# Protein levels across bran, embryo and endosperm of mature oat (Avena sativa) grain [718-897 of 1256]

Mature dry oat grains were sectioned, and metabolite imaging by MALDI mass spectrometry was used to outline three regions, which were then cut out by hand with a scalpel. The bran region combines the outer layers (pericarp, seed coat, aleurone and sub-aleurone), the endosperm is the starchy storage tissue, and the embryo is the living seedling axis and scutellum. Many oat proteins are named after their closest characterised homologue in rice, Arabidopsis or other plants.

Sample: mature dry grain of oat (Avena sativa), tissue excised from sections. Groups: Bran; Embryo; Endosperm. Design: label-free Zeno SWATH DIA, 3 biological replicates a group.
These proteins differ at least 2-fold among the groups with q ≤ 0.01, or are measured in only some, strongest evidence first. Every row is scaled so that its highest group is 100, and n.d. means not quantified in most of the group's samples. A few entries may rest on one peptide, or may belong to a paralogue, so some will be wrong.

  Os02g0739600 – Pyruvate dehydrogenase E1 component subunit alpha-1, mitochondrial [Q6Z5N4] from Oryza sativa; Bran = 100, Embryo = 35, Endosperm = 87
  AVESA.00001b.r3.1Ag0002051 – uncharacterized [AVESA.00001b.r3.1Ag0002051.1]; Bran = 79, Embryo = 100, Endosperm = 21
  GF14E – 14-3-3-like protein GF14-E [Q6EUP4] from Oryza sativa; Bran = 58, Embryo = 39, Endosperm = 100
  Acy1 – Aminoacylase-1 [Q99JW2] from Mus musculus; Bran = 99, Embryo = 100, Endosperm = 39
  UGD4 – UDP-glucose 6-dehydrogenase 4 [Q2QS14] from Oryza sativa; Bran = 100, Embryo = 65, Endosperm = 35
  Hspbp1 – Hsp70-binding protein 1 [Q6IMX7] from Rattus norvegicus; Bran = 50, Embryo = 100, Endosperm = 32
  At4g34480 – Glucan endo-1,3-beta-glucosidase 7 [Q9M069] from Arabidopsis thaliana; Bran = 100, Embryo = 39, Endosperm = 30
  NUDT26 – Nudix hydrolase 26, chloroplastic [Q9CAF2] from Arabidopsis thaliana; Bran = 58, Embryo = 26, Endosperm = 100
  LACS4 – Long chain acyl-CoA synthetase 4 [Q9T0A0] from Arabidopsis thaliana; Bran = 30, Embryo = 100, Endosperm = n.d.
  At3g12390 – Nascent polypeptide-associated complex subunit alpha-like protein 1 [Q9LHG9] from Arabidopsis thaliana; Bran = 44, Embryo = 100, Endosperm = 38
  TOM40-1 – Mitochondrial import receptor subunit TOM40-1 [Q9LHE5] from Arabidopsis thaliana; Bran = 41, Embryo = 100, Endosperm = 24
  ABH1 – Nuclear cap-binding protein subunit 1 [Q10LJ0] from Oryza sativa; Bran = 36, Embryo = 100, Endosperm = 45
  TSN – Translin [P79769] from Gallus gallus; Bran = 63, Embryo = 100, Endosperm = 28
  At3g04780 – PITH domain-containing protein At3g04780 [Q9SQZ9] from Arabidopsis thaliana; Bran = 33, Embryo = 60, Endosperm = 100
  At5g64460 – Phosphoglycerate mutase-like protein 1 [Q9FGF0] from Arabidopsis thaliana; Bran = 45, Embryo = 100, Endosperm = 26
  Wdr43 – WD repeat-containing protein 43 [Q6ZQL4] from Mus musculus; Bran = 35, Embryo = 100, Endosperm = 21
  AVESA.00001b.r3.2Ag0001226 – uncharacterized [AVESA.00001b.r3.2Ag0001226.1]; Bran = 37, Embryo = 64, Endosperm = 100
  DCP5 – Protein decapping 5 [Q9C658] from Arabidopsis thaliana; Bran = 27, Embryo = 100, Endosperm = n.d.
  MPP – Mitochondrial-processing peptidase subunit alpha [P29677] from Solanum tuberosum; Bran = 72, Embryo = 100, Endosperm = 39
  Os03g0802700 – DEAD-box ATP-dependent RNA helicase 27 [Q84T03] from Oryza sativa; Bran = 31, Embryo = 100, Endosperm = 78
  At2g45070 – Protein transport protein Sec61 subunit beta [P38389] from Arabidopsis thaliana; Bran = 66, Embryo = 100, Endosperm = 32
  Os02g0794700 – Leucine aminopeptidase 2, chloroplastic [Q6K669] from Oryza sativa; Bran = 66, Embryo = 41, Endosperm = 100
  TCEA1 – Tuliposide A-converting enzyme 1, chloroplastic [I4DST8] from Tulipa gesneriana; Bran = 76, Embryo = 36, Endosperm = 100
  At1g01540 – Probable serine/threonine-protein kinase At1g01540 [Q3EDL4] from Arabidopsis thaliana; Bran = 29, Embryo = 40, Endosperm = 100
  AIM32 – Altered inheritance of mitochondria protein 32 [Q6BPT6] from Debaryomyces hansenii; Bran = 83, Embryo = 100, Endosperm = 38
  SCPL42 – Serine carboxypeptidase-like 42 [Q9FH05] from Arabidopsis thaliana; Bran = 100, Embryo = 70, Endosperm = 22
  DEGP7 – Protease Do-like 7 [Q8RY22] from Arabidopsis thaliana; Bran = 76, Embryo = 37, Endosperm = 100
  RLP54 – Receptor-like protein 54 [F4KHA2] from Arabidopsis thaliana; Bran = 100, Embryo = 22, Endosperm = 79
  RFC1 – Replication factor C subunit 1 [Q2R2B4] from Oryza sativa; Bran = 28, Embryo = 100, Endosperm = n.d.
  NDUS1 – NADH dehydrogenase [ubiquinone] iron-sulfur protein 1, mitochondrial [Q43644] from Solanum tuberosum; Bran = 68, Embryo = 100, Endosperm = 36
  ERD15 – Protein EARLY RESPONSIVE TO DEHYDRATION 15 [I1JIC4] from Glycine max; Bran = 33, Embryo = 100, Endosperm = 57
  Ifrd1 – Interferon-related developmental regulator 1 [P19182] from Mus musculus; Bran = 44, Embryo = 100, Endosperm = 22
  PRP8A – Pre-mRNA-processing-splicing factor 8A [Q9SSD2] from Arabidopsis thaliana; Bran = 41, Embryo = 100, Endosperm = 37
  sti1 – Heat shock protein sti1 homolog [Q9USI5] from Schizosaccharomyces pombe; Bran = 58, Embryo = 100, Endosperm = 37
  DBB1 – DNA damage-binding protein 1 [Q6L4S0] from Oryza sativa; Bran = 58, Embryo = 100, Endosperm = 35
  At5g16450 – Putative 4-hydroxy-4-methyl-2-oxoglutarate aldolase 2 [Q9FFE0] from Arabidopsis thaliana; Bran = 77, Embryo = 40, Endosperm = 100
  NUDT16 – Nudix hydrolase 16, mitochondrial [Q9LHK1] from Arabidopsis thaliana; Bran = 46, Embryo = 35, Endosperm = 100
  RANGAP2 – RAN GTPase-activating protein 2 [Q9M651] from Arabidopsis thaliana; Bran = 46, Embryo = 100, Endosperm = 39
  ORRM2 – Organelle RRM domain-containing protein 2, mitochondrial [Q9FIU6] from Arabidopsis thaliana; Bran = 25, Embryo = 100, Endosperm = n.d.
  NUP50B – Nuclear pore complex protein NUP50B [Q9LW88] from Arabidopsis thaliana; Bran = 42, Embryo = 100, Endosperm = 42
  RPB7 – DNA-directed RNA polymerase II subunit RPB7 [P46279] from Glycine max; Bran = n.d., Embryo = 100, Endosperm = 27
  UGT85A24 – 7-deoxyloganetin glucosyltransferase [F8WKW1] from Gardenia jasminoides; Bran = 100, Embryo = 71, Endosperm = 25
  CAM-1 – Calmodulin-1/11/16 [P62200] from Daucus carota; Bran = 42, Embryo = 45, Endosperm = 100
  tal1 – Transaldolase 1 [Q82M93] from Streptomyces avermitilis; Bran = 76, Embryo = 41, Endosperm = 100
  CYP18-2 – Peptidyl-prolyl cis-trans isomerase CYP18-2 [Q9SIH1] from Arabidopsis thaliana; Bran = 35, Embryo = 100, Endosperm = 53
  NRPB3 – DNA-directed RNA polymerases II, IV and V subunit 3 [Q39211] from Arabidopsis thaliana; Bran = 34, Embryo = 100, Endosperm = 35
  AOC – Allene oxide cyclase, chloroplastic [A2XID3] from Oryza sativa; Bran = 33, Embryo = 100, Endosperm = n.d.
  DHN1 – Dehydrin DHN1 [P12950] from Zea mays; Bran = 37, Embryo = 100, Endosperm = n.d.
  UBP2 – Ubiquitin carboxyl-terminal hydrolase 2 [Q8W4N3] from Arabidopsis thaliana; Bran = 32, Embryo = 100, Endosperm = 30
  GIP1 – GBF-interacting protein 1 [Q8VZS6] from Arabidopsis thaliana; Bran = 36, Embryo = 100, Endosperm = 21
  CAP1 – Cyclase-associated protein 1 [O65902] from Arabidopsis thaliana; Bran = 48, Embryo = 100, Endosperm = 23
  TOM20 – Probable mitochondrial import receptor subunit TOM20 [A2WYG9] from Oryza sativa; Bran = 56, Embryo = 100, Endosperm = 28
  GAMMACA1 – Gamma carbonic anhydrase 1, mitochondrial [Q9FWR5] from Arabidopsis thaliana; Bran = 77, Embryo = 100, Endosperm = 31
  PDIL5-4 – Protein disulfide isomerase-like 5-4 [Q69SA9] from Oryza sativa; Bran = 100, Embryo = 34, Endosperm = 88
  rpsR – Small ribosomal subunit protein bS18 [P62659] from Thermus thermophilus; Bran = 24, Embryo = 100, Endosperm = n.d.
  CBP31 – Serine carboxypeptidase-like [P52712] from Oryza sativa; Bran = 72, Embryo = 40, Endosperm = 100
  LAMP1 – Probable glutamate carboxypeptidase LAMP1 [Q7Y228] from Arabidopsis thaliana; Bran = 100, Embryo = 32, Endosperm = 100
  UBC10 – Ubiquitin-conjugating enzyme E2 10 [P35133] from Arabidopsis thaliana; Bran = 42, Embryo = 35, Endosperm = 100
  NUP98A – Nuclear pore complex protein NUP98A [Q8RY25] from Arabidopsis thaliana; Bran = 35, Embryo = 100, Endosperm = 34
  Os09g0520700 – DEAD-box ATP-dependent RNA helicase 7 [Q650T9] from Oryza sativa; Bran = 39, Embryo = 100, Endosperm = n.d.
  SPAC29B12.11c – UPF0664 stress-induced protein C29B12.11c [O14032] from Schizosaccharomyces pombe; Bran = 62, Embryo = 100, Endosperm = 36
  TPRL3 – Tropinone reductase-like 3 [H9BFQ2] from Erythroxylum coca; Bran = 100, Embryo = 68, Endosperm = 39
  atad3-b – ATPase family AAA domain-containing protein 3-B [Q6PAX2] from Xenopus laevis; Bran = 32, Embryo = 100, Endosperm = n.d.
  qor – Quinone oxidoreductase [P43903] from Pseudomonas aeruginosa; Bran = 77, Embryo = 100, Endosperm = 43
  OsI_37456 – Pyruvate kinase 2, cytosolic [B8BM17] from Oryza sativa; Bran = 38, Embryo = 50, Endosperm = 100
  FPS – Farnesyl pyrophosphate synthase [P49353] from Zea mays; Bran = 39, Embryo = 55, Endosperm = 100
  At2g01630 – Glucan endo-1,3-beta-glucosidase 3 [Q9ZU91] from Arabidopsis thaliana; Bran = 45, Embryo = 100, Endosperm = 38
  DHQS – 3-dehydroquinate synthase, chloroplastic [U3KRF2] from Actinidia chinensis; Bran = 100, Embryo = 38, Endosperm = 84
  UBA2C – UBP1-associated protein 2C [Q9LKA4] from Arabidopsis thaliana; Bran = 41, Embryo = 100, Endosperm = 37
  PK – Pyridoxal kinase [Q8W1X2] from Arabidopsis thaliana; Bran = 96, Embryo = 29, Endosperm = 100
  LACS1 – Long chain acyl-CoA synthetase 1 [O22898] from Arabidopsis thaliana; Bran = 57, Embryo = 21, Endosperm = 100
  GME-2 – GDP-mannose 3,5-epimerase 2 [Q2R1V8] from Oryza sativa; Bran = 38, Embryo = 100, Endosperm = n.d.
  AVESA.00001b.r3.6Dg0000858 – uncharacterized [AVESA.00001b.r3.6Dg0000858.1]; Bran = 81, Embryo = 100, Endosperm = 36
  SKU5 – Monocopper oxidase-like protein SKU5 [Q9SU40] from Arabidopsis thaliana; Bran = 100, Embryo = 30, Endosperm = 89
  FLA17 – Fasciclin-like arabinogalactan protein 17 [Q66GR0] from Arabidopsis thaliana; Bran = 100, Embryo = 22, Endosperm = n.d.
  PTI11 – PTI1-like tyrosine-protein kinase 1 [Q8H1G6] from Arabidopsis thaliana; Bran = 46, Embryo = 35, Endosperm = 100
  AIG2LD – AIG2-like protein D [A8MRP2] from Arabidopsis thaliana; Bran = 63, Embryo = 38, Endosperm = 100
  SDF2 – Stromal cell-derived factor 2-like protein [Q93ZE8] from Arabidopsis thaliana; Bran = 61, Embryo = 27, Endosperm = 100
  ACX4 – Acyl-coenzyme A oxidase 4, peroxisomal [Q96329] from Arabidopsis thaliana; Bran = 100, Embryo = 64, Endosperm = 36
  AVESA.00001b.r3.1Cg0000042 – uncharacterized [AVESA.00001b.r3.1Cg0000042.2]; Bran = 68, Embryo = 100, Endosperm = 37
  TUBB3 – Tubulin beta-3 chain [Q9ZRB0] from Triticum aestivum; Bran = 43, Embryo = 94, Endosperm = 100
  FKBP12 – Peptidyl-prolyl cis-trans isomerase FKBP12 [O04287] from Vicia faba; Bran = 41, Embryo = 100, Endosperm = 69
  ALDH22A1 – Aldehyde dehydrogenase 22A1 [Q0WSF1] from Arabidopsis thaliana; Bran = 78, Embryo = 100, Endosperm = 35
  MJ1232 – Uncharacterized protein MJ1232 [Q58629] from Methanocaldococcus jannaschii; Bran = 50, Embryo = 100, Endosperm = 25
  HSA32 – Protein HEAT-STRESS-ASSOCIATED 32 [Q8GWL1] from Arabidopsis thaliana; Bran = 39, Embryo = 100, Endosperm = 59
  HISN2 – Histidine biosynthesis bifunctional protein hisIE, chloroplastic [O82768] from Arabidopsis thaliana; Bran = 64, Embryo = 36, Endosperm = 100
  pak1ip1 – p21-activated protein kinase-interacting protein 1-like [Q6TNS2] from Danio rerio; Bran = 32, Embryo = 100, Endosperm = n.d.
  BCE2 – Lipoamide acyltransferase component of branched-chain alpha-keto acid dehydrogenase complex, mitochondrial [Q9M7Z1] from Arabidopsis thaliana; Bran = 100, Embryo = 66, Endosperm = 35
  NIFS1 – Cysteine desulfurase, mitochondrial [O49543] from Arabidopsis thaliana; Bran = 64, Embryo = 100, Endosperm = 23
  SDH1 – Succinate dehydrogenase [ubiquinone] flavoprotein subunit, mitochondrial [Q6ZDY8] from Oryza sativa; Bran = 100, Embryo = 82, Endosperm = 43
  rplM – Large ribosomal subunit protein uL13 [Q1AU63] from Rubrobacter xylanophilus; Bran = n.d., Embryo = 100, Endosperm = 28
  ACLB-1 – ATP-citrate synthase beta chain protein 1 [Q93VT8] from Oryza sativa; Bran = 66, Embryo = 100, Endosperm = 32
  tpcF – Glutathione S-transferase-like protein tpcF [Q4WQZ2] from Aspergillus fumigatus; Bran = 74, Embryo = 25, Endosperm = 100
  PEP – RNA-binding KH domain-containing protein PEPPER [Q9SZH4] from Arabidopsis thaliana; Bran = 44, Embryo = 100, Endosperm = 35
  nuo20.9 – NADH-ubiquinone oxidoreductase 20.9 kDa subunit [Q02854] from Neurospora crassa; Bran = 38, Embryo = 100, Endosperm = n.d.
  AIH – Agmatine deiminase [Q8GWW7] from Arabidopsis thaliana; Bran = 88, Embryo = 35, Endosperm = 100
  RUBA – RuBisCO large subunit-binding protein subunit alpha, chloroplastic [P08926] from Pisum sativum; Bran = 53, Embryo = 43, Endosperm = 100
  AVESA.00001b.r3.4Cg0001185 – uncharacterized [AVESA.00001b.r3.4Cg0001185.2]; Bran = 46, Embryo = 100, Endosperm = n.d.
  CYC1-2 – Cytochrome c1 2, heme protein, mitochondrial [Q9FKS5] from Arabidopsis thaliana; Bran = 66, Embryo = 100, Endosperm = 34
  DJ1D – Protein DJ-1 homolog D [Q9M8R4] from Arabidopsis thaliana; Bran = 84, Embryo = 100, Endosperm = 40
  AVESA.00001b.r3.3Ag0001939 – uncharacterized [AVESA.00001b.r3.3Ag0001939.1]; Bran = 33, Embryo = 100, Endosperm = 22
  R40C1 – Ricin B-like lectin R40C1 [Q10M12] from Oryza sativa; Bran = 43, Embryo = 100, Endosperm = 51
  NAD7 – NADH dehydrogenase [ubiquinone] iron-sulfur protein 2 [Q36450] from Nicotiana sylvestris; Bran = 51, Embryo = 100, Endosperm = 43
  At3g26720 – Alpha-mannosidase At3g26720 [P94078] from Arabidopsis thaliana; Bran = 69, Embryo = 100, Endosperm = 34
  ARA1 – L-arabinokinase [O23461] from Arabidopsis thaliana; Bran = 100, Embryo = 29, Endosperm = 27
  AVESA.00001b.r3.6Ag0000101 – uncharacterized [AVESA.00001b.r3.6Ag0000101.1]; Bran = 84, Embryo = 34, Endosperm = 100
  CAHC – Carbonic anhydrase, chloroplastic [P40880] from Hordeum vulgare; Bran = 100, Embryo = 30, Endosperm = 46
  AVESA.00001b.r3.5Ag0002346 – uncharacterized [AVESA.00001b.r3.5Ag0002346.1]; Bran = 48, Embryo = 31, Endosperm = 100
  MDHG – Malate dehydrogenase, glyoxysomal [P19446] from Citrullus lanatus; Bran = 100, Embryo = 30, Endosperm = n.d.
  VPS35B – Vacuolar protein sorting-associated protein 35B [F4I0P8] from Arabidopsis thaliana; Bran = 88, Embryo = 43, Endosperm = 100
  ACT3 – Actin-3 [A2XNS1] from Oryza sativa; Bran = 65, Embryo = 44, Endosperm = 100
  PHI1 – Glucose-6-phosphate isomerase, cytosolic [P49105] from Zea mays; Bran = 51, Embryo = 100, Endosperm = 39
  MFDX2 – Adrenodoxin-like protein 2, mitochondrial [Q8S904] from Arabidopsis thaliana; Bran = 34, Embryo = 100, Endosperm = n.d.
  GLPK – Glycerol kinase [Q9M8L4] from Arabidopsis thaliana; Bran = 81, Embryo = 100, Endosperm = 26
  PNP2 – Polyribonucleotide nucleotidyltransferase 2, mitochondrial [Q6KAI0] from Oryza sativa; Bran = 46, Embryo = 100, Endosperm = 31
  CALX – Calnexin homolog [Q39817] from Glycine max; Bran = 83, Embryo = 43, Endosperm = 100
  At1g26460 – Pentatricopeptide repeat-containing protein At1g26460, mitochondrial [Q9FZD1] from Arabidopsis thaliana; Bran = 28, Embryo = 100, Endosperm = 35
  AVESA.00001b.r3.2Cg0001692 – uncharacterized [AVESA.00001b.r3.2Cg0001692.1]; Bran = 46, Embryo = 100, Endosperm = n.d.
  CBSX3 – CBS domain-containing protein CBSX3, mitochondrial [Q9LEV3] from Arabidopsis thaliana; Bran = 36, Embryo = 100, Endosperm = 38
  KAS2 – 3-oxoacyl-[acyl-carrier-protein] synthase II, chloroplastic [Q9C9P4] from Arabidopsis thaliana; Bran = 100, Embryo = 31, Endosperm = 62
  PH1 – Pleckstrin homology domain-containing protein 1 [Q9ST43] from Arabidopsis thaliana; Bran = 45, Embryo = 23, Endosperm = 100
  AIP2 – DEAD-box ATP-dependent RNA helicase 15 [Q5JK84] from Oryza sativa; Bran = 44, Embryo = 100, Endosperm = 52
  VLN3 – Villin-3 [Q67U26] from Oryza sativa; Bran = 84, Embryo = 39, Endosperm = 100
  AC97 – Actin-97 [P30171] from Solanum tuberosum; Bran = n.d., Embryo = 28, Endosperm = 100
  EXPB7 – Expansin-B7 [Q9LD07] from Oryza sativa; Bran = 100, Embryo = 29, Endosperm = n.d.
  CLKR27 – 3-oxoacyl-[acyl-carrier-protein] reductase, chloroplastic [P28643] from Cuphea lanceolata; Bran = 71, Embryo = 41, Endosperm = 100
  At1g06620 – 1-aminocyclopropane-1-carboxylate oxidase homolog 1 [Q84MB3] from Arabidopsis thaliana; Bran = 100, Embryo = 29, Endosperm = 59
  Msed_1424 – Succinate-semialdehyde dehydrogenase (acetylating) [A4YGN0] from Metallosphaera sedula; Bran = 100, Embryo = 91, Endosperm = 39
  NHL13 – NDR1/HIN1-like protein 13 [Q9ZVD2] from Arabidopsis thaliana; Bran = 26, Embryo = n.d., Endosperm = 100
  CNB1 – Calcineurin subunit B [P42322] from Naegleria gruberi; Bran = 86, Embryo = 37, Endosperm = 100
  hbdA – 3-hydroxybutyryl-CoA dehydrogenase [Q45223] from Bradyrhizobium diazoefficiens; Bran = 100, Embryo = 62, Endosperm = 38
  ERG3 – Elicitor-responsive protein 3 [Q25AG5] from Oryza sativa; Bran = 53, Embryo = 39, Endosperm = 100
  UAM1 – UDP-arabinopyranose mutase 1 [Q8H8T0] from Oryza sativa; Bran = 75, Embryo = 100, Endosperm = 41
  At1g10490 – RNA cytidine acetyltransferase 1 [Q9XIK4] from Arabidopsis thaliana; Bran = 45, Embryo = 100, Endosperm = 29
  dapC – Probable N-succinyldiaminopimelate aminotransferase DapC [P9WPZ4] from Mycobacterium tuberculosis; Bran = 62, Embryo = 34, Endosperm = 100
  Hpgd – 15-hydroxyprostaglandin dehydrogenase [NAD(+)] [O08699] from Rattus norvegicus; Bran = 84, Embryo = 100, Endosperm = 32
  tolB – Tol-Pal system protein TolB [Q6MRB2] from Bdellovibrio bacteriovorus; Bran = 100, Embryo = 35, Endosperm = 78
  RAB7 – Ras-related protein Rab7 [Q40787] from Cenchrus ciliaris; Bran = 100, Embryo = 44, Endosperm = 95
  At1g50920 – Nucleolar GTP-binding protein 1 [Q9C6I8] from Arabidopsis thaliana; Bran = 38, Embryo = 100, Endosperm = 32
  TAF15B – Transcription initiation factor TFIID subunit 15b [Q94KD0] from Arabidopsis thaliana; Bran = 45, Embryo = 100, Endosperm = 44
  IF4G – Eukaryotic translation initiation factor 4G [G5CEW6] from Triticum aestivum; Bran = 54, Embryo = 100, Endosperm = 42
  STR1 – Thiosulfate/3-mercaptopyruvate sulfurtransferase 1, mitochondrial [O64530] from Arabidopsis thaliana; Bran = 44, Embryo = 54, Endosperm = 100
  PUX4 – Plant UBX domain-containing protein 4 [Q8RWU7] from Arabidopsis thaliana; Bran = 62, Embryo = 100, Endosperm = 28
  At3g03920 – Putative H/ACA ribonucleoprotein complex subunit 1-like protein 1 [Q8VZT0] from Arabidopsis thaliana; Bran = 23, Embryo = 100, Endosperm = 43
  RSZ23 – Serine/arginine-rich splicing factor RSZ23 [Q6K9C3] from Oryza sativa; Bran = 34, Embryo = 100, Endosperm = 55
  At4g36750 – Probable NAD(P)H dehydrogenase (quinone) FQR1-like 2 [O23207] from Arabidopsis thaliana; Bran = 40, Embryo = 30, Endosperm = 100
  PP2A2 – Serine/threonine-protein phosphatase PP2A-2 catalytic subunit [A2XN40] from Oryza sativa; Bran = 24, Embryo = 28, Endosperm = 100
  HPPR – Hydroxyphenylpyruvate reductase [Q65CJ7] from Plectranthus scutellarioides; Bran = 100, Embryo = 91, Endosperm = 39
  OsI_031067 – Probable 6-phosphogluconolactonase 4, chloroplastic [A2Z3C4] from Oryza sativa; Bran = 54, Embryo = 45, Endosperm = 100
  AVESA.00001b.r3.3Cg0000938 – uncharacterized [AVESA.00001b.r3.3Cg0000938.1]; Bran = 100, Embryo = 42, Endosperm = 92
  Os06g0563300 – Serine/threonine protein phosphatase 2A 55 kDa regulatory subunit B alpha isoform [Q5Z8Z7] from Oryza sativa; Bran = n.d., Embryo = 100, Endosperm = 30
  IPP – Soluble inorganic pyrophosphatase [O48556] from Zea mays; Bran = 61, Embryo = 40, Endosperm = 100
  TMN3 – Transmembrane 9 superfamily member 3 [Q9ZPS7] from Arabidopsis thaliana; Bran = 100, Embryo = 74, Endosperm = 38
  PUX8 – Plant UBX domain-containing protein 8 [F4JPR7] from Arabidopsis thaliana; Bran = 80, Embryo = 29, Endosperm = 100
  BXL6 – Probable beta-D-xylosidase 6 [Q9LXA8] from Arabidopsis thaliana; Bran = 100, Embryo = 58, Endosperm = 28
  At1g65750 – Putative ribonuclease H protein At1g65750 [P0C2F6] from Arabidopsis thaliana; Bran = n.d., Embryo = 32, Endosperm = 100
  SYP22 – Syntaxin-22 [P93654] from Arabidopsis thaliana; Bran = 85, Embryo = 100, Endosperm = 30
  ICP55 – Intermediate cleaving peptidase 55, mitochondrial [F4HZG9] from Arabidopsis thaliana; Bran = n.d., Embryo = 100, Endosperm = 28
  BOB1 – Protein BOBBER 1 [Q9LV09] from Arabidopsis thaliana; Bran = 45, Embryo = 100, Endosperm = 48
  RRA3 – Arabinosyltransferase RRA3 [Q9LN62] from Arabidopsis thaliana; Bran = 26, Embryo = 100, Endosperm = n.d.
  SAP130A – Spliceosome-associated protein 130 A [P0DKL4] from Arabidopsis thaliana; Bran = 52, Embryo = 100, Endosperm = 42
  PRP19 – Pre-mRNA-processing factor 19 [Q9AV81] from Oryza sativa; Bran = 40, Embryo = 100, Endosperm = 41
  TIM8 – Mitochondrial import inner membrane translocase subunit TIM8 [Q9XGY4] from Arabidopsis thaliana; Bran = 86, Embryo = 100, Endosperm = 41
  RRP5 – rRNA biogenesis protein RRP5 [F4J8K6] from Arabidopsis thaliana; Bran = 33, Embryo = 100, Endosperm = n.d.
  IMDH2 – 3-isopropylmalate dehydrogenase 2, chloroplastic [P93832] from Arabidopsis thaliana; Bran = 80, Embryo = 41, Endosperm = 100
  DIR2 – Dirigent protein 2 [Q9FIG7] from Arabidopsis thaliana; Bran = 46, Embryo = 100, Endosperm = n.d.
  API5 – Apoptosis inhibitor 5-like protein API5 [Q6Z6S1] from Oryza sativa; Bran = 38, Embryo = 100, Endosperm = 44
  NET4A – Protein NETWORKED 4A [F4KEW8] from Arabidopsis thaliana; Bran = 79, Embryo = 33, Endosperm = 100
  TSJT1 – Stem-specific protein TSJT1 [P24805] from Nicotiana tabacum; Bran = 61, Embryo = 29, Endosperm = 100
  LIGB – Extradiol ring-cleavage dioxygenase [Q949R4] from Arabidopsis thaliana; Bran = 56, Embryo = 32, Endosperm = 100
  EIF2D – Eukaryotic translation initiation factor 2D [P0CL18] from Oryctolagus cuniculus; Bran = 63, Embryo = 100, Endosperm = 33
  AtMg00310 – Uncharacterized mitochondrial protein AtMg00310 [P93295] from Arabidopsis thaliana; Bran = 67, Embryo = 28, Endosperm = 100
  NFYB4 – Nuclear transcription factor Y subunit B-4 [Q65XK1] from Oryza sativa; Bran = 36, Embryo = 100, Endosperm = 34
  GRXS10 – Monothiol glutaredoxin-S10 [Q0J3L4] from Oryza sativa; Bran = 65, Embryo = 34, Endosperm = 100
  LEA14-A – Late embryogenesis abundant protein Lea14-A [P46518] from Gossypium hirsutum; Bran = 41, Embryo = 100, Endosperm = 48
  SIR – Sulfite reductase [ferredoxin], chloroplastic [O23813] from Zea mays; Bran = 100, Embryo = 42, Endosperm = 87
  SMU1 – Suppressor of mec-8 and unc-52 protein homolog 1 [Q8W117] from Arabidopsis thaliana; Bran = 34, Embryo = 100, Endosperm = 32
  NAT2 – Nucleobase-ascorbate transporter 2 [Q94C70] from Arabidopsis thaliana; Bran = 100, Embryo = 30, Endosperm = 89
  PRXIIE-2 – Peroxiredoxin-2E-2, chloroplastic [Q7F8S5] from Oryza sativa; Bran = 67, Embryo = 39, Endosperm = 100
  CKX1 – Cytokinin dehydrogenase 1 [Q0JQ12] from Oryza sativa; Bran = 100, Embryo = 33, Endosperm = n.d.